# Proteome of human iPSC-derived brain organoids mock-infected or infected with prototypic and reassortant Oropouche virus strains

Oropouche virus is an insect-borne orthobunyavirus spreading in South America and is increasingly linked to neurological disease and congenital abnormalities. Brain organoids grown from human induced pluripotent stem cells were mock-infected, infected with the prototypic BeAn strain, or infected with a novel reassortant isolate. Whole organoids were lysed for proteomics. In organoids the virus infects neural progenitors, neurons and astrocytes and causes cell death and loss of the progenitor pool.

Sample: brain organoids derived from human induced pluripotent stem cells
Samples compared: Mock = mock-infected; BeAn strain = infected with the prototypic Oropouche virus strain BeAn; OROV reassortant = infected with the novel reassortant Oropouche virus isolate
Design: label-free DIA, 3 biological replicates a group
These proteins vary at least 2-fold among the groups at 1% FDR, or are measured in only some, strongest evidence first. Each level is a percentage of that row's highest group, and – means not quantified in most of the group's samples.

Nucleoprotein (N) from Oropouche virus: Mock = <1, BeAn strain = 100, OROV reassortant = 70; Coiled-coil-helix-coiled-coil-helix domain-containing protein 2 (CHCHD2): Mock = 100, BeAn strain = 8, OROV reassortant = 7; Chromatin target of PRMT1 protein (CHTOP): Mock = 100, BeAn strain = 7, OROV reassortant = 5; 5'-3' exonuclease PLD3 (PLD3): Mock = 100, BeAn strain = 9, OROV reassortant = 13; Y-box-binding protein 1 (YBX1): Mock = 100, BeAn strain = 17, OROV reassortant = 17; Leucine-rich repeat neuronal protein 1 (LRRN1): Mock = 100, BeAn strain = 15, OROV reassortant = 19; E3 ubiquitin-protein ligase Praja-1 (PJA1): Mock = 100, BeAn strain = 18, OROV reassortant = 15; Extracellular sulfatase Sulf-2 (SULF2): Mock = 100, BeAn strain = 11, OROV reassortant = 23; DNA-directed RNA polymerase II subunit RPB3 (POLR2C): Mock = 100, BeAn strain = –, OROV reassortant = 16; Acyl-CoA 6-desaturase (FADS2): Mock = 100, BeAn strain = 11, OROV reassortant = 20; Amyloid-beta precursor protein (APP): Mock = 100, BeAn strain = 13, OROV reassortant = 23; SNW domain-containing protein 1 (SNW1): Mock = 100, BeAn strain = 22, OROV reassortant = 22; TRPM8 channel-associated factor 1 (TCAF1): Mock = 100, BeAn strain = 16, OROV reassortant = 25; DNA-directed RNA polymerase II subunit RPB7 (POLR2G): Mock = 100, BeAn strain = 15, OROV reassortant = 28; Carboxypeptidase E (CPE): Mock = 100, BeAn strain = 21, OROV reassortant = 18; Serine incorporator 1 (SERINC1): Mock = 100, BeAn strain = 18, OROV reassortant = –; SPATS2-like protein (SPATS2L): Mock = 100, BeAn strain = 17, OROV reassortant = 20; Renin receptor (ATP6AP2): Mock = 100, BeAn strain = 19, OROV reassortant = 33; Transcription initiation factor TFIID subunit 7 (TAF7): Mock = 100, BeAn strain = 26, OROV reassortant = 24; Microfibrillar-associated protein 1 (MFAP1): Mock = 100, BeAn strain = 25, OROV reassortant = 29; Laminin subunit beta-1 (LAMB1): Mock = 100, BeAn strain = 18, OROV reassortant = 20; Sodium/myo-inositol cotransporter (SLC5A3): Mock = 100, BeAn strain = 18, OROV reassortant = 25; Collagen alpha-1(VI) chain (COL6A1): Mock = 100, BeAn strain = 18, OROV reassortant = 15.
DNA-directed RNA polymerase II subunit RPB2 (POLR2B): Mock = 100, BeAn strain = 26, OROV reassortant = 27; Mitochondrial import inner membrane translocase subunit Tim23 (TIMM23): Mock = 100, BeAn strain = –, OROV reassortant = 14; Glycosyltransferase 8 domain-containing protein 1 (GLT8D1): Mock = 100, BeAn strain = 18, OROV reassortant = –; Large ribosomal subunit protein eL31 (RPL31): Mock = 100, BeAn strain = 22, OROV reassortant = 33; Probable ATP-dependent RNA helicase DDX56 (DDX56): Mock = 100, BeAn strain = 15, OROV reassortant = –; Collagen alpha-1(XVIII) chain (COL18A1): Mock = 100, BeAn strain = 17, OROV reassortant = 20; OCIA domain-containing protein 1 (OCIAD1): Mock = 100, BeAn strain = 25, OROV reassortant = 25; Peptidyl-prolyl cis-trans isomerase FKBP8 (FKBP8): Mock = 100, BeAn strain = 20, OROV reassortant = 22; Integral membrane protein 2B (ITM2B): Mock = 100, BeAn strain = 18, OROV reassortant = 25; RNA-binding protein 3 (RBM3): Mock = 100, BeAn strain = 21, OROV reassortant = 32; Large ribosomal subunit protein eL21 (RPL21): Mock = 100, BeAn strain = 26, OROV reassortant = 38; tRNA (34-2'-O)-methyltransferase regulator WDR6 (WDR6): Mock = 100, BeAn strain = 25, OROV reassortant = 27; Retrotransposon-derived protein PEG10 (PEG10): Mock = 100, BeAn strain = 17, OROV reassortant = –; Phospholipid transfer protein (PLTP): Mock = 100, BeAn strain = 20, OROV reassortant = 24; Pumilio homolog 1 (PUM1): Mock = 100, BeAn strain = 29, OROV reassortant = 33; Influenza virus NS1A-binding protein (IVNS1ABP): Mock = 100, BeAn strain = 21, OROV reassortant = 38; Signal transducer and activator of transcription 3 (STAT3): Mock = 100, BeAn strain = 21, OROV reassortant = 38; Ribosomal protein eS27-like (RPS27L): Mock = 100, BeAn strain = 29, OROV reassortant = 40; Large ribosomal subunit protein eL43 (RPL37A): Mock = 100, BeAn strain = 21, OROV reassortant = 39; CD63 antigen (CD63): Mock = 100, BeAn strain = 21, OROV reassortant = 23; Thyroid receptor-interacting protein 6 (TRIP6): Mock = 100, BeAn strain = 47, OROV reassortant = 30; Beta-1,4-glucuronyltransferase 1 (B4GAT1): Mock = 100, BeAn strain = 31, OROV reassortant = 25; PRKC apoptosis WT1 regulator protein (PAWR): Mock = 100, BeAn strain = 28, OROV reassortant = 37.
Protocadherin-16 (DCHS1): Mock = 100, BeAn strain = 29, OROV reassortant = 45; Endonuclease G, mitochondrial (ENDOG): Mock = 100, BeAn strain = –, OROV reassortant = 27; Iron-sulfur cluster assembly enzyme ISCU (ISCU): Mock = 100, BeAn strain = 30, OROV reassortant = 35; Casein kinase I isoform delta (CSNK1D): Mock = 100, BeAn strain = 24, OROV reassortant = 25; U4/U6.U5 small nuclear ribonucleoprotein 27 kDa protein (SNRNP27): Mock = 100, BeAn strain = 30, OROV reassortant = 29; G-protein coupled receptor family C group 5 member C (GPRC5C): Mock = 100, BeAn strain = 28, OROV reassortant = 33; ATP-dependent zinc metalloprotease YME1L1 (YME1L1): Mock = 100, BeAn strain = 35, OROV reassortant = 38; Small ribosomal subunit protein uS14 (RPS29): Mock = 100, BeAn strain = 31, OROV reassortant = 35; Splicing factor ESS-2 homolog (ESS2): Mock = 100, BeAn strain = 28, OROV reassortant = 30; Retrotransposon Gag-like protein 8C (RTL8C): Mock = 100, BeAn strain = 28, OROV reassortant = 29; Zinc finger protein 346 (ZNF346): Mock = 100, BeAn strain = 45, OROV reassortant = 30; Monocarboxylate transporter 10 (SLC16A10): Mock = 100, BeAn strain = –, OROV reassortant = 26; ATP-dependent clpX-like chaperone, mitochondrial (CLPX): Mock = 100, BeAn strain = 43, OROV reassortant = 31; Stromal interaction molecule 2 (STIM2): Mock = 100, BeAn strain = 27, OROV reassortant = –; Small ribosomal subunit protein uS19 (RPS15): Mock = 100, BeAn strain = 36, OROV reassortant = 39; Small ribosomal subunit protein eS19 (RPS19): Mock = 100, BeAn strain = 34, OROV reassortant = 38; Large ribosomal subunit protein eL27 (RPL27): Mock = 100, BeAn strain = 29, OROV reassortant = 35; Holocytochrome c-type synthase (HCCS): Mock = 100, BeAn strain = 34, OROV reassortant = 27; Double-stranded RNA-binding protein Staufen homolog 1 (STAU1): Mock = 100, BeAn strain = 38, OROV reassortant = 39; Eukaryotic translation initiation factor 4E transporter (EIF4ENIF1): Mock = 100, BeAn strain = 37, OROV reassortant = 29; Ribosomal protein eL42-like (RPL36AL): Mock = 100, BeAn strain = 32, OROV reassortant = 37; Ashwin (C2orf49): Mock = 100, BeAn strain = 28, OROV reassortant = 35; Protein LSM14 homolog A (LSM14A): Mock = 100, BeAn strain = 38, OROV reassortant = 34.
YTH domain-containing family protein 3 (YTHDF3): Mock = 100, BeAn strain = 35, OROV reassortant = 38; Acyl-CoA (8-3)-desaturase (FADS1): Mock = 100, BeAn strain = 34, OROV reassortant = 29; Protein FAM3C (FAM3C): Mock = 100, BeAn strain = 38, OROV reassortant = 39; E3 ubiquitin-protein ligase HECTD1 (HECTD1): Mock = 100, BeAn strain = 39, OROV reassortant = 41; Large ribosomal subunit protein uL15 (RPL27A): Mock = 100, BeAn strain = 31, OROV reassortant = 35; ELAV-like protein 3 (ELAVL3): Mock = 100, BeAn strain = 36, OROV reassortant = 36; Large ribosomal subunit protein eL32 (RPL32): Mock = 100, BeAn strain = 32, OROV reassortant = 42; Transmembrane protein 33 (TMEM33): Mock = 100, BeAn strain = 34, OROV reassortant = 34; Seizure 6-like protein 2 (SEZ6L2): Mock = 100, BeAn strain = 36, OROV reassortant = 44; Large ribosomal subunit protein eL24 (RPL24): Mock = 100, BeAn strain = 31, OROV reassortant = 33; G-rich sequence factor 1 (GRSF1): Mock = 100, BeAn strain = 40, OROV reassortant = 39; Kinesin-like protein KIF1A (KIF1A): Mock = 100, BeAn strain = 43, OROV reassortant = 40; Major prion protein (PRNP): Mock = 100, BeAn strain = 32, OROV reassortant = 50; Large ribosomal subunit protein eL28 (RPL28): Mock = 100, BeAn strain = 32, OROV reassortant = 38; Casein kinase I isoform epsilon (CSNK1E): Mock = 100, BeAn strain = 39, OROV reassortant = 43; WW domain-binding protein 2 (WBP2): Mock = 100, BeAn strain = 43, OROV reassortant = 46; MKI67 FHA domain-interacting nucleolar phosphoprotein (NIFK): Mock = 100, BeAn strain = 34, OROV reassortant = 41; Intracellular hyaluronan-binding protein 4 (HABP4): Mock = 100, BeAn strain = 35, OROV reassortant = –; Large ribosomal subunit protein uL24 (RPL26): Mock = 100, BeAn strain = 33, OROV reassortant = 38; RNA-binding protein 42 (RBM42): Mock = 100, BeAn strain = 40, OROV reassortant = 49; Homeobox protein EMX2 (EMX2): Mock = 100, BeAn strain = 36, OROV reassortant = 53; Ubiquitin-like FUBI-ribosomal protein eS30 fusion protein (FAU): Mock = 100, BeAn strain = 33, OROV reassortant = 45; Large ribosomal subunit protein eL6 (RPL6): Mock = 100, BeAn strain = 32, OROV reassortant = 41.
YTH domain-containing family protein 1 (YTHDF1): Mock = 100, BeAn strain = 49, OROV reassortant = 35; Transmembrane protein 132A (TMEM132A): Mock = 100, BeAn strain = 35, OROV reassortant = 43; Vigilin (HDLBP): Mock = 100, BeAn strain = 43, OROV reassortant = 44; Large ribosomal subunit protein uL1 (RPL10A): Mock = 100, BeAn strain = 35, OROV reassortant = 41; Large ribosomal subunit protein uL14 (RPL23): Mock = 100, BeAn strain = 34, OROV reassortant = 37; Melanoma-associated antigen D2 (MAGED2): Mock = 100, BeAn strain = 45, OROV reassortant = 48; Large ribosomal subunit protein uL23 (RPL23A): Mock = 100, BeAn strain = 35, OROV reassortant = 41; Palmitoyl-protein thioesterase 1 (PPT1): Mock = 100, BeAn strain = 37, OROV reassortant = 41; Small ribosomal subunit protein eS28 (RPS28): Mock = 100, BeAn strain = 35, OROV reassortant = 52; Large ribosomal subunit protein eL18 (RPL18): Mock = 100, BeAn strain = 34, OROV reassortant = 40; Protein yippee-like 5 (YPEL5): Mock = 100, BeAn strain = –, OROV reassortant = 36; Large ribosomal subunit protein uL2 (RPL8): Mock = 100, BeAn strain = 36, OROV reassortant = 42; Cytochrome c oxidase assembly factor 3 homolog, mitochondrial (COA3): Mock = 100, BeAn strain = 38, OROV reassortant = 39; Exonuclease 3'-5' domain-containing protein 2 (EXD2): Mock = 100, BeAn strain = 40, OROV reassortant = 38; Bystin (BYSL): Mock = 100, BeAn strain = –, OROV reassortant = 36; Large ribosomal subunit protein eL8 (RPL7A): Mock = 100, BeAn strain = 36, OROV reassortant = 37; Protein Red (IK): Mock = 100, BeAn strain = 36, OROV reassortant = 37; Probable ATP-dependent RNA helicase DDX5 (DDX5): Mock = 100, BeAn strain = 41, OROV reassortant = 37; Large ribosomal subunit protein eL15 (RPL15): Mock = 100, BeAn strain = 36, OROV reassortant = 40; Small ribosomal subunit protein eS21 (RPS21): Mock = 100, BeAn strain = 36, OROV reassortant = 37; Large ribosomal subunit protein uL22 (RPL17): Mock = 100, BeAn strain = 35, OROV reassortant = 38; Large ribosomal subunit protein eL20 (RPL18A): Mock = 100, BeAn strain = 38, OROV reassortant = 45; La-related protein 4B (LARP4B): Mock = 100, BeAn strain = 44, OROV reassortant = 38.
Large ribosomal subunit protein uL18 (RPL5): Mock = 100, BeAn strain = 37, OROV reassortant = 40; Large ribosomal subunit protein uL30 (RPL7): Mock = 100, BeAn strain = 38, OROV reassortant = 44; Syntaxin-8 (STX8): Mock = 100, BeAn strain = 40, OROV reassortant = 47; Lysine-specific demethylase 3B (KDM3B): Mock = 100, BeAn strain = 40, OROV reassortant = 40; ATP-dependent RNA helicase DHX30 (DHX30): Mock = 100, BeAn strain = 49, OROV reassortant = 51; Agrin (AGRN): Mock = 100, BeAn strain = 43, OROV reassortant = 40; Large ribosomal subunit protein eL30 (RPL30): Mock = 100, BeAn strain = 42, OROV reassortant = 52; Transcriptional repressor p66-beta (GATAD2B): Mock = 100, BeAn strain = 50, OROV reassortant = 49; Protocadherin gamma-B6 (PCDHGB6): Mock = 100, BeAn strain = 40, OROV reassortant = 43; Prolyl endopeptidase-like (PREPL): Mock = 100, BeAn strain = 43, OROV reassortant = 45; Double-stranded RNA-binding protein Staufen homolog 2 (STAU2): Mock = 100, BeAn strain = 44, OROV reassortant = 44; Large ribosomal subunit protein uL13 (RPL13A): Mock = 100, BeAn strain = 39, OROV reassortant = 44; Pericentriolar material 1 protein (PCM1): Mock = 100, BeAn strain = 48, OROV reassortant = 45; S-phase kinase-associated protein 1 (SKP1): Mock = 100, BeAn strain = 42, OROV reassortant = 50; Large ribosomal subunit protein eL33 (RPL35A): Mock = 100, BeAn strain = 41, OROV reassortant = 44; Large ribosomal subunit protein uL11 (RPL12): Mock = 100, BeAn strain = 42, OROV reassortant = 50; ETS domain-containing transcription factor ERF (ERF): Mock = 100, BeAn strain = 40, OROV reassortant = 45; Putative segment polarity protein dishevelled homolog DVL1P1 (DVL1P1/DVL1): Mock = 100, BeAn strain = –, OROV reassortant = 43; DNA-directed RNA polymerases I, II, and III subunit RPABC1 (POLR2E): Mock = 100, BeAn strain = 50, OROV reassortant = 42; Membralin (TMEM259): Mock = 100, BeAn strain = 49, OROV reassortant = 45; Pre-B-cell leukemia transcription factor-interacting protein 1 (PBXIP1): Mock = 100, BeAn strain = 44, OROV reassortant = 46; Small ribosomal subunit protein eS27 (RPS27): Mock = 100, BeAn strain = 42, OROV reassortant = 48; Centrosome-associated protein CEP250 (CEP250): Mock = 100, BeAn strain = 42, OROV reassortant = –.
Kinesin-like protein KIF1B (KIF1B): Mock = 100, BeAn strain = 51, OROV reassortant = 43; Squalene monooxygenase (SQLE): Mock = 100, BeAn strain = 45, OROV reassortant = 50; GRB10-interacting GYF protein 2 (GIGYF2): Mock = 100, BeAn strain = 46, OROV reassortant = 50; ADP-ribosylation factor GTPase-activating protein 3 (ARFGAP3): Mock = 100, BeAn strain = 44, OROV reassortant = 44; Small ribosomal subunit protein eS17 (RPS17): Mock = 100, BeAn strain = 45, OROV reassortant = 55; Protein HID1 (HID1): Mock = 100, BeAn strain = 46, OROV reassortant = 48; Glycerophosphocholine phosphodiesterase GPCPD1 (GPCPD1): Mock = 44, BeAn strain = 100, OROV reassortant = 84; Putative lipid scramblase CLPTM1 (CLPTM1): Mock = 100, BeAn strain = 49, OROV reassortant = 56; Cullin-7 (CUL7): Mock = 100, BeAn strain = 46, OROV reassortant = 50; Elongation factor G, mitochondrial (GFM1): Mock = 100, BeAn strain = 45, OROV reassortant = 46; RNA-binding protein MEX3A (MEX3A): Mock = 100, BeAn strain = 50, OROV reassortant = 49; RNA-binding protein Musashi homolog 1 (MSI1): Mock = 100, BeAn strain = 47, OROV reassortant = 46; NADH dehydrogenase [ubiquinone] iron-sulfur protein 8, mitochondrial (NDUFS8): Mock = 100, BeAn strain = 49, OROV reassortant = 60; Methylsterol monooxygenase 1 (MSMO1): Mock = 100, BeAn strain = 46, OROV reassortant = 53; ORM1-like protein 3 (ORMDL3): Mock = 100, BeAn strain = 47, OROV reassortant = 45; ELAV-like protein 1 (ELAVL1): Mock = 100, BeAn strain = 51, OROV reassortant = 47; tRNA-splicing endonuclease subunit Sen34 (TSEN34): Mock = 100, BeAn strain = 47, OROV reassortant = 47; Nischarin (NISCH): Mock = 100, BeAn strain = 60, OROV reassortant = 47; Small ribosomal subunit protein uS8 (RPS15A): Mock = 100, BeAn strain = 46, OROV reassortant = 52; Large ribosomal subunit protein uL3 (RPL3): Mock = 100, BeAn strain = 46, OROV reassortant = 51; Inverted formin-2 (INF2): Mock = 100, BeAn strain = 46, OROV reassortant = 53; Kinase D-interacting substrate of 220 kDa (KIDINS220): Mock = 100, BeAn strain = 52, OROV reassortant = 49; CD99 antigen-like protein 2 (CD99L2): Mock = 100, BeAn strain = 48, OROV reassortant = 63.
Small ribosomal subunit protein uS9 (RPS16): Mock = 100, BeAn strain = 49, OROV reassortant = 52; NADH dehydrogenase [ubiquinone] iron-sulfur protein 6, mitochondrial (NDUFS6): Mock = 100, BeAn strain = 52, OROV reassortant = 50; NADH dehydrogenase [ubiquinone] 1 alpha subcomplex subunit 2 (NDUFA2): Mock = 100, BeAn strain = 50, OROV reassortant = 51.

The viral nucleoprotein is near background in mock organoids and high with both strains, highest with BeAn, which confirms infection. Nearly all varying host proteins peak in mock organoids and fall steeply in both infected groups, including RNA polymerase II subunits, ribosomal proteins, YBX1 and CHCHD2, and the progenitor RNA-binding protein MSI1 is roughly halved. Infection kills progenitors, so these shifts likely reflect both viral suppression of host protein synthesis and altered cell composition, not regulation within surviving cells alone.